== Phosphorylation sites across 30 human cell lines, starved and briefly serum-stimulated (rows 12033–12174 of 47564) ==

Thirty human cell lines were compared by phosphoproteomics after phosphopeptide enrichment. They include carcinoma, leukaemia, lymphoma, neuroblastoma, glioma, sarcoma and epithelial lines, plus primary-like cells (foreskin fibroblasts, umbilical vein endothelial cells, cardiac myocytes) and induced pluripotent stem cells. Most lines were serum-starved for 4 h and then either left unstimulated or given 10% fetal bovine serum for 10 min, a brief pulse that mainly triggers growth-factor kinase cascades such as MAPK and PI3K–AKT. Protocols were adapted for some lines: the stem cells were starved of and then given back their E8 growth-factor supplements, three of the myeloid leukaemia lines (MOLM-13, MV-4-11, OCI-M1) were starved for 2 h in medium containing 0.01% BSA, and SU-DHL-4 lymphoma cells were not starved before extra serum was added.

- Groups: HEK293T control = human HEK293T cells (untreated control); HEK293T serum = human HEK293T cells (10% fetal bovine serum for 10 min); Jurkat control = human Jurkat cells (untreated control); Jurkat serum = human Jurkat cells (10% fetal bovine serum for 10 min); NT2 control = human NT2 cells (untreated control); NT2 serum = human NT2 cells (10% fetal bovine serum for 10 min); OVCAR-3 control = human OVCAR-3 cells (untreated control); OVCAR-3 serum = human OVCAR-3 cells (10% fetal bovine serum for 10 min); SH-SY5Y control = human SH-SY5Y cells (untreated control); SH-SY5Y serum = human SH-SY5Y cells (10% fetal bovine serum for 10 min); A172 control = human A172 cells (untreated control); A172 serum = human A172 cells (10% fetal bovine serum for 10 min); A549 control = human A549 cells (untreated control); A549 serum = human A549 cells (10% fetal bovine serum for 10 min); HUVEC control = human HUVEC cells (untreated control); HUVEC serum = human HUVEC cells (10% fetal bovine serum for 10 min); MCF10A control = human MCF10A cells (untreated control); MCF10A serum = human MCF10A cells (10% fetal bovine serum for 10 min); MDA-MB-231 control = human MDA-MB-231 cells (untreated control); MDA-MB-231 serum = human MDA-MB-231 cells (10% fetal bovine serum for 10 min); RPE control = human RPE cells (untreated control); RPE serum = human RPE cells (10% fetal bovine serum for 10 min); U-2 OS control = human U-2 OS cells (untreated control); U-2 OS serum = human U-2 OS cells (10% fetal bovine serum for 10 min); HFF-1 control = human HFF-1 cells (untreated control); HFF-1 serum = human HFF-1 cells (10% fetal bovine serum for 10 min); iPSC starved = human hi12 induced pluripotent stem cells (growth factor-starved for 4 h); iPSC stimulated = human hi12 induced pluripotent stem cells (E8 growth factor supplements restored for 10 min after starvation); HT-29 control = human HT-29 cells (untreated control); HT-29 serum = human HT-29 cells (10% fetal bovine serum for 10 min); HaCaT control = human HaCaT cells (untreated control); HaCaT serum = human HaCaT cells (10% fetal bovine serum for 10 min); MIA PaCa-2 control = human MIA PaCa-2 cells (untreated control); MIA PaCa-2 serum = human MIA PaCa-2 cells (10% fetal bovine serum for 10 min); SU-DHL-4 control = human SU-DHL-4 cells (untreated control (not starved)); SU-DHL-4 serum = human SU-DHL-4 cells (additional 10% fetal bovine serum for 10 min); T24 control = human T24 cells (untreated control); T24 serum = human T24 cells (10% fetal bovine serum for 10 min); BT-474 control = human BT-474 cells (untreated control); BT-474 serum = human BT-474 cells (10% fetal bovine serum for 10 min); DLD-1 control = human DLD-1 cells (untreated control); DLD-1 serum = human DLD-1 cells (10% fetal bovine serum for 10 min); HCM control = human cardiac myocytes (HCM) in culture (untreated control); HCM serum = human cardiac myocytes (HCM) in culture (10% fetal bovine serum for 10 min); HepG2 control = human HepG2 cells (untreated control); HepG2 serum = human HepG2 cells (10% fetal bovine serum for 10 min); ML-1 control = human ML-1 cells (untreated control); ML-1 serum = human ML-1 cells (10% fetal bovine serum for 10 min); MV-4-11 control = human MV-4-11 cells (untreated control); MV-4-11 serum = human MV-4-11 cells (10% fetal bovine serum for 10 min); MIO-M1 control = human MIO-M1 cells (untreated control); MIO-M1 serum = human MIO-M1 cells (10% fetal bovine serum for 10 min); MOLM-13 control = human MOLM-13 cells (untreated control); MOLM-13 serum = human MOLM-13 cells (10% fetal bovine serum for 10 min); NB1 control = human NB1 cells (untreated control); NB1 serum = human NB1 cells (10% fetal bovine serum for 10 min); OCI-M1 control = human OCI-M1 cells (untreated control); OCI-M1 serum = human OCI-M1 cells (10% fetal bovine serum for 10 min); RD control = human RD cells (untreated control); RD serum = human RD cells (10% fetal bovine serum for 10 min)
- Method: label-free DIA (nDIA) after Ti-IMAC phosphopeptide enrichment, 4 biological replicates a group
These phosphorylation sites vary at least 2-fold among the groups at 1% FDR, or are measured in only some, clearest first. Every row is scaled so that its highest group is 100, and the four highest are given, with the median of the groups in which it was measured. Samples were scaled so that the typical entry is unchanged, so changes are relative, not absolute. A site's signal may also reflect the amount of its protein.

- EIF4ENIF1 T455 Eukaryotic translation initiation factor 4E transporter [Q9NRA8]  A549 control (100), NB1 control (94), MIO-M1 control (88), A549 serum (69), median of 54 (23)
- CDYL S216 Chromodomain Y-like protein [Q9Y232]  MOLM-13 serum (100), OCI-M1 serum (98), MOLM-13 control (96), OCI-M1 control (85), median of 56 (17)
- RBPJ S18 Recombining binding protein suppressor of hairless [Q06330]  iPSC stimulated (100), iPSC starved (100), NT2 control (78), NT2 serum (73), median of 58 (12)
- RPL18A S71 Large ribosomal subunit protein eL20 [Q02543]  SU-DHL-4 control (100), SU-DHL-4 serum (96), HepG2 control (73), HFF-1 control (71), median of 60 (19)
- VPS13B S1263 Intermembrane lipid transfer protein VPS13B [Q7Z7G8]  MV-4-11 serum (100), MOLM-13 control (99), MOLM-13 serum (94), HCM serum (87), median of 58 (33)
- SRGAP1 S835 SLIT-ROBO Rho GTPase-activating protein 1 [Q7Z6B7]  HCM serum (100), HFF-1 serum (72), HCM control (46), T24 serum (35), median of 50 (9)
- IFNAR1 S495 Interferon alpha/beta receptor 1 [P17181]  HFF-1 control (100), MV-4-11 serum (85), MV-4-11 control (84), HFF-1 serum (81), median of 44 (47)
- NOLC1 T607 and/or T610 Nucleolar and coiled-body phosphoprotein 1 [Q14978]  HEK293T control (100), HEK293T serum (79), OVCAR-3 control (62), OCI-M1 control (55), median of 58 (22)
- ECT2 T373 Protein ECT2 [Q9H8V3]  BT-474 control (100), BT-474 serum (84), iPSC starved (68), iPSC stimulated (62), median of 54 (21)
- MAP4K4 S842 Mitogen-activated protein kinase kinase kinase kinase 4 [O95819]  HCM control (100), T24 control (77), SH-SY5Y control (75), SH-SY5Y serum (63), median of 56 (9)
- NASP S176 Nuclear autoantigenic sperm protein [P49321]  NT2 serum (100), iPSC starved (100), NT2 control (88), iPSC stimulated (77), median of 44 (7)
- CLMN S449 Calmin [Q96JQ2]  BT-474 serum (100), BT-474 control (97), OVCAR-3 control (47), OVCAR-3 serum (39), median of 22 (7)
- SYNGR2 S3 Synaptogyrin-2 [O43760]  OVCAR-3 control (100), OVCAR-3 serum (82), T24 control (74), T24 serum (62), median of 48 (14)
- RGS18 S49 Regulator of G-protein signaling 18 [Q9NS28]  SU-DHL-4 control (100), SU-DHL-4 serum (89), OCI-M1 serum (46), MV-4-11 serum (39), median of 10 (35)
- TJP1 S175 Tight junction protein 1 [Q07157]  HaCaT control (100), HT-29 control (82), HT-29 serum (74), T24 control (68), median of 50 (17)
- MLLT10 S436 Protein AF-10 [P55197]  MOLM-13 serum (100), MOLM-13 control (94), MV-4-11 control (71), MV-4-11 serum (71), median of 58 (18)
- LARP1 S327 La-related protein 1 [Q6PKG0]  A549 control (100), iPSC stimulated (88), A549 serum (83), DLD-1 control (75), median of 56 (33)
- PLK4 S817 Serine/threonine-protein kinase PLK4 [O00444]  SU-DHL-4 control (100), SU-DHL-4 serum (75), RD control (55), MV-4-11 serum (47), median of 46 (17)
- RAPH1 S54 Ras-associated and pleckstrin homology domains-containing protein 1 [Q70E73]  MDA-MB-231 control (100), RD control (98), RD serum (93), MIO-M1 control (79), median of 48 (26)
- PPP1R9B S205 Neurabin-2 [Q96SB3]  BT-474 serum (100), BT-474 control (60), HFF-1 serum (57), RPE serum (54), median of 60 (15)
- SIPA1L2 S1488 Signal-induced proliferation-associated 1-like protein 2 [Q9P2F8]  OVCAR-3 control (100), NT2 control (97), NT2 serum (87), ML-1 control (87), median of 48 (25)
- PRRC2B S1231 Protein PRRC2B [Q5JSZ5]  SU-DHL-4 serum (100), HEK293T control (91), HEK293T serum (90), RD control (89), median of 56 (25)
- HOXA3 S143 Homeobox protein Hox-A3 [O43365]  OVCAR-3 control (100), A549 serum (79), A549 control (73), OVCAR-3 serum (47), median of 24 (11)
- CTNND1 S895 Catenin delta-1 [O60716]  BT-474 control (100), HT-29 serum (97), BT-474 serum (96), HT-29 control (77), median of 36 (7)
- PPP6R3 T631 Serine/threonine-protein phosphatase 6 regulatory subunit 3 [Q5H9R7]  OCI-M1 control (100), OCI-M1 serum (99), HaCaT serum (46), HaCaT control (43), median of 54 (17)
- SEPTIN7 S423 Septin-7 [Q16181]  HFF-1 serum (100), HCM serum (72), HCM control (65), ML-1 serum (60), median of 28 (13)
- RAB11FIP5 Y267 Rab11 family-interacting protein 5 [Q9BXF6]  A172 control (100), MDA-MB-231 control (59), HCM serum (58), A172 serum (41), median of 44 (5)
- SYN1 S427 Synapsin-1 [P17600]  NB1 control (100), NB1 serum (67), NT2 control (60), SH-SY5Y control (42), median of 10 (30)
- RNF135 S159 E3 ubiquitin-protein ligase RNF135 [Q8IUD6]  MCF10A serum (100), A549 serum (70), MCF10A control (65), HUVEC control (55), median of 38 (20)
- HIVEP2 S2301 Transcription factor HIVEP2 [P31629]  NB1 control (100), NB1 serum (75), RD serum (67), RD control (66), median of 34 (24)
- ICE1 T832 Little elongation complex subunit 1 [Q9Y2F5]  NT2 control (100), MIO-M1 control (75), NB1 control (72), Jurkat control (56), median of 54 (22)
- MACF1 T2020 Microtubule-actin cross-linking factor 1, isoforms 1/2/3/4/5 [Q9UPN3]  HUVEC control (100), HUVEC serum (94), RD control (70), RD serum (69), median of 36 (18)
- KIF20B S1658 Kinesin-like protein KIF20B [Q96Q89]  OVCAR-3 control (100), HaCaT serum (98), HaCaT control (83), OVCAR-3 serum (83), median of 34 (12)
- CSDE1 S116 Cold shock domain-containing protein E1 [O75534]  NB1 serum (100), NB1 control (97), NT2 serum (94), NT2 control (93), median of 54 (23)
- STX4 S208 Syntaxin-4 [Q12846]  SU-DHL-4 serum (100), SU-DHL-4 control (67), MIA PaCa-2 serum (22), MIA PaCa-2 control (21), median of 30 (5)
- RAB8A T164 Ras-related protein Rab-8A [P61006]  HCM control (100), HCM serum (75), MIO-M1 control (56), MIO-M1 serum (39), median of 58 (11)
- MAP3K20 S733 Mitogen-activated protein kinase kinase kinase 20 [Q9NYL2]  A549 control (100), MDA-MB-231 control (99), A549 serum (92), T24 control (89), median of 52 (19)
- GPRC5B S354 G-protein coupled receptor family C group 5 member B [Q9NZH0]  NT2 control (100), NT2 serum (79), ML-1 serum (73), A172 serum (70), median of 34 (13)
- MKI67 T1841 Proliferation marker protein Ki-67 [P46013]  DLD-1 control (100), DLD-1 serum (99), OCI-M1 control (78), HaCaT serum (73), median of 48 (15)
- HIPK1 S872 Homeodomain-interacting protein kinase 1 [Q86Z02]  NT2 control (100), iPSC stimulated (96), MOLM-13 control (96), iPSC starved (96), median of 54 (37)
- ARHGAP22 S686 Rho GTPase-activating protein 22 [Q7Z5H3]  RPE control (100), RPE serum (57), HFF-1 control (23), OCI-M1 control (22), median of 20 (7)
- FAM117A S178 Protein FAM117A [Q9C073]  OCI-M1 serum (100), OCI-M1 control (99), BT-474 control (49), BT-474 serum (45), median of 58 (12)
- USP6NL S659 USP6 N-terminal-like protein [Q92738]  SH-SY5Y control (100), SH-SY5Y serum (85), MDA-MB-231 control (63), A172 control (44), median of 54 (17)
- PHF23 S150 PHD finger protein 23 [Q9BUL5]  A549 serum (100), MV-4-11 serum (97), BT-474 serum (85), U-2 OS serum (78), median of 30 (42)
- PKM S202 Pyruvate kinase PKM [P14618]  HFF-1 control (100), HFF-1 serum (80), ML-1 control (56), ML-1 serum (51), median of 48 (14)
- MRE11 S619 Double-strand break repair protein MRE11 [P49959]  MIO-M1 serum (100), HCM control (77), HCM serum (62), HT-29 control (47), median of 54 (9)
- VPS13D S1573 Intermembrane lipid transfer protein VPS13D [Q5THJ4]  MCF10A serum (100), ML-1 serum (93), ML-1 control (87), MCF10A control (80), median of 48 (11)
- ZFHX3 S2230 Zinc finger homeobox protein 3 [Q15911]  BT-474 control (100), BT-474 serum (79), SH-SY5Y control (72), SH-SY5Y serum (65), median of 46 (15)
- CCT2 S60 T-complex protein 1 subunit beta [P78371]  DLD-1 control (100), DLD-1 serum (85), iPSC starved (62), NT2 control (61), median of 58 (21)
- CRYBG2 S441 Beta/gamma crystallin domain-containing protein 2 [Q8N1P7]  DLD-1 serum (100), MCF10A serum (68), HaCaT serum (53), DLD-1 control (48), median of 16 (13)
- MAP7D1 S280 MAP7 domain-containing protein 1 [Q3KQU3]  MIO-M1 control (100), Jurkat control (90), OCI-M1 serum (86), Jurkat serum (86), median of 58 (44)
- FKBP15 S619 FK506-binding protein 15 [Q5T1M5]  SU-DHL-4 control (100), SU-DHL-4 serum (91), MIO-M1 serum (70), MDA-MB-231 serum (53), median of 44 (9)
- EMC4 S36 ER membrane protein complex subunit 4 [Q5J8M3]  MCF10A control (100), MCF10A serum (88), HepG2 serum (69), HepG2 control (68), median of 60 (8)
- ACTA2 T68 Actin, aortic smooth muscle [P62736]  MOLM-13 control (100), MOLM-13 serum (82), A172 serum (66), A172 control (61), median of 30 (12)
- FOXO1 S298 Forkhead box protein O1 [Q12778]  iPSC stimulated (100), SU-DHL-4 serum (80), MCF10A serum (52), NT2 serum (41), median of 38 (3)
- SLC7A6 S22 Y+L amino acid transporter 2 [Q92536]  ML-1 serum (100), ML-1 control (98), HepG2 control (58), SU-DHL-4 serum (58), median of 22 (27)
- EIF4B S406 Eukaryotic translation initiation factor 4B [P23588]  OVCAR-3 serum (100), NT2 serum (80), U-2 OS serum (74), MIA PaCa-2 control (73), median of 60 (25)
- RAI14 S795 Ankycorbin [Q9P0K7]  HFF-1 control (100), HUVEC control (85), HUVEC serum (81), HCM control (78), median of 28 (27)
- KLF3 S250 Krueppel-like factor 3 [P57682]  HT-29 control (100), HT-29 serum (99), HaCaT control (95), HaCaT serum (90), median of 56 (21)
- EMD S171 Emerin [P50402]  A172 serum (100), MCF10A serum (100), T24 control (84), MCF10A control (79), median of 60 (19)
- SLC49A4 S26 Solute carrier family 49 member 4 [Q96SL1]  HCM control (100), HCM serum (82), MIO-M1 control (81), MIO-M1 serum (55), median of 44 (7)
- MIGA2 S148 Mitoguardin 2 [Q7L4E1]  BT-474 control (100), BT-474 serum (95), RD serum (65), RD control (50), median of 44 (15)
- SNX17 S409 Sorting nexin-17 [Q15036]  MV-4-11 serum (100), MV-4-11 control (82), Jurkat control (79), NB1 serum (79), median of 38 (6)
- MISP S156 Mitotic interactor and substrate of PLK1 [Q8IVT2]  HaCaT serum (100), MCF10A control (71), A549 serum (63), MDA-MB-231 serum (59), median of 24 (9)
- BCAS3 S886 BCAS3 microtubule associated cell migration factor [Q9H6U6]  HCM control (100), HT-29 control (97), HEK293T control (96), HCM serum (74), median of 60 (24)
- AKAP13 S2567 A-kinase anchor protein 13 [Q12802]  SU-DHL-4 serum (100), SU-DHL-4 control (66), OVCAR-3 serum (35), HUVEC control (23), median of 16 (8)
- PHIP Y140 PH-interacting protein [Q8WWQ0]  HepG2 serum (100), HepG2 control (83), NB1 control (76), OCI-M1 control (63), median of 48 (19)
- SSH2 T870 Protein phosphatase Slingshot homolog 2 [Q76I76]  SU-DHL-4 control (100), SU-DHL-4 serum (35), MCF10A control (21), HaCaT serum (17), median of 24 (4)
- NIFK T234 MKI67 FHA domain-interacting nucleolar phosphoprotein [Q9BYG3]  DLD-1 control (100), DLD-1 serum (88), MV-4-11 control (87), OCI-M1 control (76), median of 56 (12)
- EXOSC1 S21 Exosome complex component CSL4 [Q9Y3B2]  Jurkat serum (100), Jurkat control (93), OCI-M1 control (72), OCI-M1 serum (65), median of 44 (13)
- MARK4 S423 MAP/microtubule affinity-regulating kinase 4 [Q96L34]  ML-1 control (100), ML-1 serum (90), MIO-M1 serum (57), RPE serum (42), median of 50 (11)
- NDRG1 S342 Protein NDRG1 [Q92597]  BT-474 control (100), BT-474 serum (88), HEK293T control (75), HEK293T serum (59), median of 20 (3)
- PARD3 S889 Partitioning defective 3 homolog [Q8TEW0]  A549 control (100), A549 serum (86), MCF10A control (72), U-2 OS control (64), median of 54 (29)
- INCENP T219 Inner centromere protein [Q9NQS7]  SU-DHL-4 serum (100), NT2 control (72), Jurkat control (63), Jurkat serum (58), median of 40 (23)
- RBM12 S422 RNA-binding protein 12 [Q9NTZ6]  HepG2 serum (100), RD control (76), HepG2 control (73), MV-4-11 serum (65), median of 60 (25)
- USP8 T351 Ubiquitin carboxyl-terminal hydrolase 8 [P40818]  A549 control (100), A549 serum (91), HaCaT serum (62), A172 control (58), median of 38 (20)
- FNTA S373 Protein farnesyltransferase/geranylgeranyltransferase type-1 subunit alpha [P49354]  SU-DHL-4 control (100), SU-DHL-4 serum (96), HaCaT control (66), HaCaT serum (57), median of 20 (26)
- ANKRD52 S1028 Serine/threonine-protein phosphatase 6 regulatory ankyrin repeat subunit C [Q8NB46]  A172 serum (100), OVCAR-3 serum (92), U-2 OS serum (83), A172 control (81), median of 60 (22)
- ARMCX3 S72 Armadillo repeat-containing X-linked protein 3 [Q9UH62]  ML-1 control (100), ML-1 serum (86), HFF-1 control (55), HFF-1 serum (53), median of 46 (16)
- MPRIP S619 Myosin phosphatase Rho-interacting protein [Q6WCQ1]  HFF-1 serum (100), HCM serum (68), MDA-MB-231 control (63), RPE control (61), median of 58 (15)
- MAP3K11 S758 Mitogen-activated protein kinase kinase kinase 11 [Q16584]  HUVEC serum (100), HT-29 serum (87), HT-29 control (84), T24 control (81), median of 60 (15)
- EIF4B S409 Eukaryotic translation initiation factor 4B [P23588]  OVCAR-3 serum (100), NT2 serum (80), U-2 OS serum (75), MIA PaCa-2 control (73), median of 60 (25)
- FRYL S1957 Protein furry homolog-like [O94915]  MCF10A control (100), SU-DHL-4 control (94), MDA-MB-231 serum (89), MCF10A serum (84), median of 56 (14)
- FOXK1 S257 Forkhead box protein K1 [P85037]  HepG2 control (100), HepG2 serum (98), NT2 control (86), NT2 serum (70), median of 58 (18)
- SHROOM3 S1221 Protein Shroom3 [Q8TF72]  BT-474 control (100), BT-474 serum (94), DLD-1 control (86), DLD-1 serum (69), median of 48 (19)
- JADE1 S743 Protein Jade-1 [Q6IE81]  NT2 control (100), NT2 serum (89), iPSC starved (79), iPSC stimulated (79), median of 58 (28)
- IFI16 S166 Gamma-interferon-inducible protein 16 [Q16666]  Jurkat serum (100), Jurkat control (88), MCF10A control (75), SU-DHL-4 control (72), median of 28 (17)
- ALG3 S13 Dol-P-Man:Man(5)GlcNAc(2)-PP-Dol alpha-1,3-mannosyltransferase [Q92685]  SU-DHL-4 control (100), SU-DHL-4 serum (85), MIO-M1 serum (49), HaCaT serum (48), median of 60 (13)
- ATG16L1 S278 Autophagy-related protein 16-1 [Q676U5]  HFF-1 control (100), RPE control (93), ML-1 control (61), A549 control (51), median of 48 (9)
- OFD1 S899 Centriole and centriolar satellite protein OFD1 [O75665]  MCF10A control (100), MCF10A serum (79), MIO-M1 serum (77), RPE serum (75), median of 58 (15)
- USP32 S627 Ubiquitin carboxyl-terminal hydrolase 32 [Q8NFA0]  OCI-M1 control (100), iPSC starved (100), iPSC stimulated (90), OCI-M1 serum (79), median of 46 (16)
- LRSAM1 S604 E3 ubiquitin-protein ligase LRSAM1 [Q6UWE0]  OVCAR-3 control (100), OVCAR-3 serum (88), A172 control (60), Jurkat serum (59), median of 48 (17)
- STX4 T31 Syntaxin-4 [Q12846]  T24 control (100), MCF10A control (68), MDA-MB-231 serum (53), A549 serum (52), median of 28 (16)
- KIF13A S1698 Kinesin-like protein KIF13A [Q9H1H9]  HCM control (100), OVCAR-3 control (70), HT-29 serum (70), MIO-M1 control (69), median of 52 (21)
- FMN2 S295 Formin-2 [Q9NZ56]  HFF-1 control (100), HFF-1 serum (91), RPE control (20), RPE serum (18), median of 22 (4)
- TP53BP1 S1673 TP53-binding protein 1 [Q12888]  RD serum (100), RD control (89), HaCaT control (72), MDA-MB-231 control (57), median of 22 (40)
- SMPD4 T708 Sphingomyelin phosphodiesterase 4 [Q9NXE4]  OCI-M1 control (100), MOLM-13 control (99), RD serum (80), Jurkat serum (76), median of 28 (31)
- POC5 S78 Centrosomal protein POC5 [Q8NA72]  Jurkat control (100), Jurkat serum (95), MDA-MB-231 serum (81), T24 serum (76), median of 46 (17)
- CDC5L T373 Cell division cycle 5-like protein [Q99459]  MDA-MB-231 control (100), BT-474 control (84), iPSC starved (83), MDA-MB-231 serum (83), median of 54 (23)
- KRT8 S475 Keratin, type II cytoskeletal 8 [P05787]  DLD-1 serum (100), HepG2 serum (73), A549 serum (63), OVCAR-3 serum (60), median of 32 (12)
- AHNAK S5731 Neuroblast differentiation-associated protein AHNAK [Q09666]  HFF-1 serum (100), HFF-1 control (96), HaCaT serum (62), HaCaT control (51), median of 58 (17)
- TTLL4 S243 Tubulin monoglutamylase TTLL4 [Q14679]  RD control (100), RD serum (97), iPSC stimulated (66), iPSC starved (50), median of 32 (6)
- PSAT1 S331 Phosphoserine aminotransferase [Q9Y617]  HepG2 control (100), HepG2 serum (88), DLD-1 control (40), HCM control (37), median of 60 (13)
- TMEM132A S913 Transmembrane protein 132A [Q24JP5]  OVCAR-3 control (100), OVCAR-3 serum (87), RD control (72), RD serum (71), median of 48 (16)
- ACTR2 T117 Actin-related protein 2 [P61160]  HFF-1 control (100), HFF-1 serum (82), HCM control (65), HCM serum (57), median of 60 (23)
- PRPF40B S832 Pre-mRNA-processing factor 40 homolog B [Q6NWY9]  U-2 OS serum (100), U-2 OS control (98), iPSC stimulated (77), RPE control (76), median of 60 (36)
- NOP58 S109 Nucleolar protein 58 [Q9Y2X3]  OCI-M1 control (100), OCI-M1 serum (95), DLD-1 control (72), HepG2 serum (64), median of 46 (9)
- RBBP6 S1221 E3 ubiquitin-protein ligase RBBP6 [Q7Z6E9]  Jurkat control (100), Jurkat serum (87), HEK293T control (66), SU-DHL-4 control (65), median of 60 (12)
- AMOTL1 S906 Angiomotin-like protein 1 [Q8IY63]  RPE control (100), HFF-1 control (93), HCM control (91), HUVEC control (80), median of 40 (25)
- TLN1 T144 Talin-1 [Q9Y490]  HFF-1 control (100), HCM control (82), HCM serum (75), T24 control (54), median of 46 (8)
- FARSA S193 Phenylalanine--tRNA ligase alpha subunit [Q9Y285]  MDA-MB-231 serum (100), MOLM-13 control (99), OCI-M1 serum (95), MOLM-13 serum (88), median of 58 (25)
- MTDH S339 Protein LYRIC [Q86UE4]  MOLM-13 control (100), MV-4-11 control (74), MV-4-11 serum (63), MOLM-13 serum (26), median of 12 (14)
- HBP1 S135 HMG box-containing protein 1 [O60381]  SU-DHL-4 control (100), SU-DHL-4 serum (90), HaCaT control (90), HT-29 serum (86), median of 34 (14)
- ZNF687 S227 Zinc finger protein 687 [Q8N1G0]  NT2 serum (100), NT2 control (88), RD control (59), HepG2 control (54), median of 60 (27)
- BARD1 S410 BRCA1-associated RING domain protein 1 [Q99728]  BT-474 serum (100), BT-474 control (96), MV-4-11 control (93), DLD-1 serum (93), median of 52 (52)
- ZXDA S714 Zinc finger X-linked protein ZXDA [P98168]  U-2 OS control (100), U-2 OS serum (91), BT-474 serum (89), BT-474 control (82), median of 46 (13)
- NCOA7 S179 Nuclear receptor coactivator 7 [Q8NI08]  NB1 serum (100), NB1 control (76), SU-DHL-4 serum (45), SU-DHL-4 control (37), median of 46 (5)
- SH3BP4 S637 SH3 domain-binding protein 4 [Q9P0V3]  BT-474 serum (100), DLD-1 serum (97), BT-474 control (86), DLD-1 control (83), median of 38 (23)
- TMEM179B S217 Transmembrane protein 179B [Q7Z7N9]  MOLM-13 serum (100), MOLM-13 control (99), MV-4-11 control (97), MCF10A serum (88), median of 24 (29)
- KAT7 S162 Histone acetyltransferase KAT7 [O95251]  T24 control (100), Jurkat control (100), Jurkat serum (98), BT-474 serum (67), median of 48 (35)
- NACA S1581 Nascent polypeptide-associated complex subunit alpha, muscle-specific form [E9PAV3]  RD control (100), RD serum (94), NB1 serum (8), NB1 control (6), median of 8 (1)
- MSANTD3 S98 Myb/SANT-like DNA-binding domain-containing protein 3 [Q96H12]  T24 control (100), RPE control (92), HepG2 serum (92), HepG2 control (89), median of 60 (47)
- SH3BP5L S30 SH3 domain-binding protein 5-like [Q7L8J4]  NB1 serum (100), RPE serum (92), A172 serum (89), NB1 control (84), median of 56 (31)
- HDLBP S317 Vigilin [Q00341]  HCM serum (100), SU-DHL-4 control (88), SU-DHL-4 serum (69), HCM control (68), median of 60 (7)
- NOL3 T114 Nucleolar protein 3 [O60936]  ML-1 serum (100), ML-1 control (92), BT-474 control (74), BT-474 serum (68), median of 38 (16)
- ZNF282 S319 Zinc finger protein 282 [Q9UDV7]  BT-474 control (100), BT-474 serum (91), SH-SY5Y control (65), SH-SY5Y serum (60), median of 44 (21)
- UBAC1 S98 Ubiquitin-associated domain-containing protein 1 [Q9BSL1]  HaCaT control (100), HaCaT serum (54), SU-DHL-4 control (18), SU-DHL-4 serum (17), median of 16 (2)
- CRYBG1 S825 Beta/gamma crystallin domain-containing protein 1 [Q9Y4K1]  MCF10A serum (100), MCF10A control (76), DLD-1 control (29), HaCaT serum (26), median of 40 (4)
- COPA T591 Coatomer subunit alpha [P53621]  BT-474 control (100), BT-474 serum (95), A172 control (44), MIO-M1 control (42), median of 54 (8)
- AHNAK2 S753 Protein AHNAK2 [Q8IVF2]  HCM control (100), A172 control (74), HCM serum (73), A172 serum (62), median of 24 (21)
- CASKIN2 S842 Caskin-2 [Q8WXE0]  HUVEC control (100), HUVEC serum (86), MIO-M1 control (48), A172 control (41), median of 24 (19)
- MCC S828 Colorectal mutant cancer protein [P23508]  HUVEC serum (100), MCF10A serum (96), NB1 serum (90), NB1 control (90), median of 38 (26)
- CDC42EP1 S113 Cdc42 effector protein 1 [Q00587]  HEK293T control (100), HEK293T serum (78), T24 control (56), MDA-MB-231 serum (55), median of 42 (9)
- ARHGAP12 S592 Rho GTPase-activating protein 12 [Q8IWW6]  U-2 OS serum (100), iPSC stimulated (67), A172 serum (37), RPE serum (34), median of 32 (13)
- YTHDC1 S118 YTH domain-containing protein 1 [Q96MU7]  DLD-1 serum (100), HCM serum (92), T24 serum (71), OCI-M1 serum (59), median of 52 (28)
- GTF2B S92 Transcription initiation factor IIB [Q00403]  HT-29 control (100), HT-29 serum (79), HEK293T control (54), SU-DHL-4 control (53), median of 40 (16)
- LASP1 S182 LIM and SH3 domain protein 1 [Q14847]  HCM serum (100), BT-474 serum (99), BT-474 control (91), HFF-1 serum (78), median of 38 (10)
- CSE1L S112 Exportin-2 [P55060]  BT-474 control (100), BT-474 serum (96), HepG2 control (63), HCM control (59), median of 50 (15)
- CIC S1813 Protein capicua homolog [Q96RK0]  HFF-1 control (100), MIO-M1 control (83), RPE control (78), MIO-M1 serum (76), median of 58 (38)
- ZC3HAV1 S494 Zinc finger CCCH-type antiviral protein 1 [Q7Z2W4]  RD control (100), Jurkat serum (59), RD serum (48), Jurkat control (37), median of 32 (11)
- PRICKLE1 S349 Prickle-like protein 1 [Q96MT3]  iPSC starved (100), iPSC stimulated (98), HUVEC control (70), OVCAR-3 control (64), median of 16 (33)
- FLNB S827 Filamin-B [O75369]  HUVEC control (100), HUVEC serum (94), MCF10A control (93), MCF10A serum (72), median of 36 (8)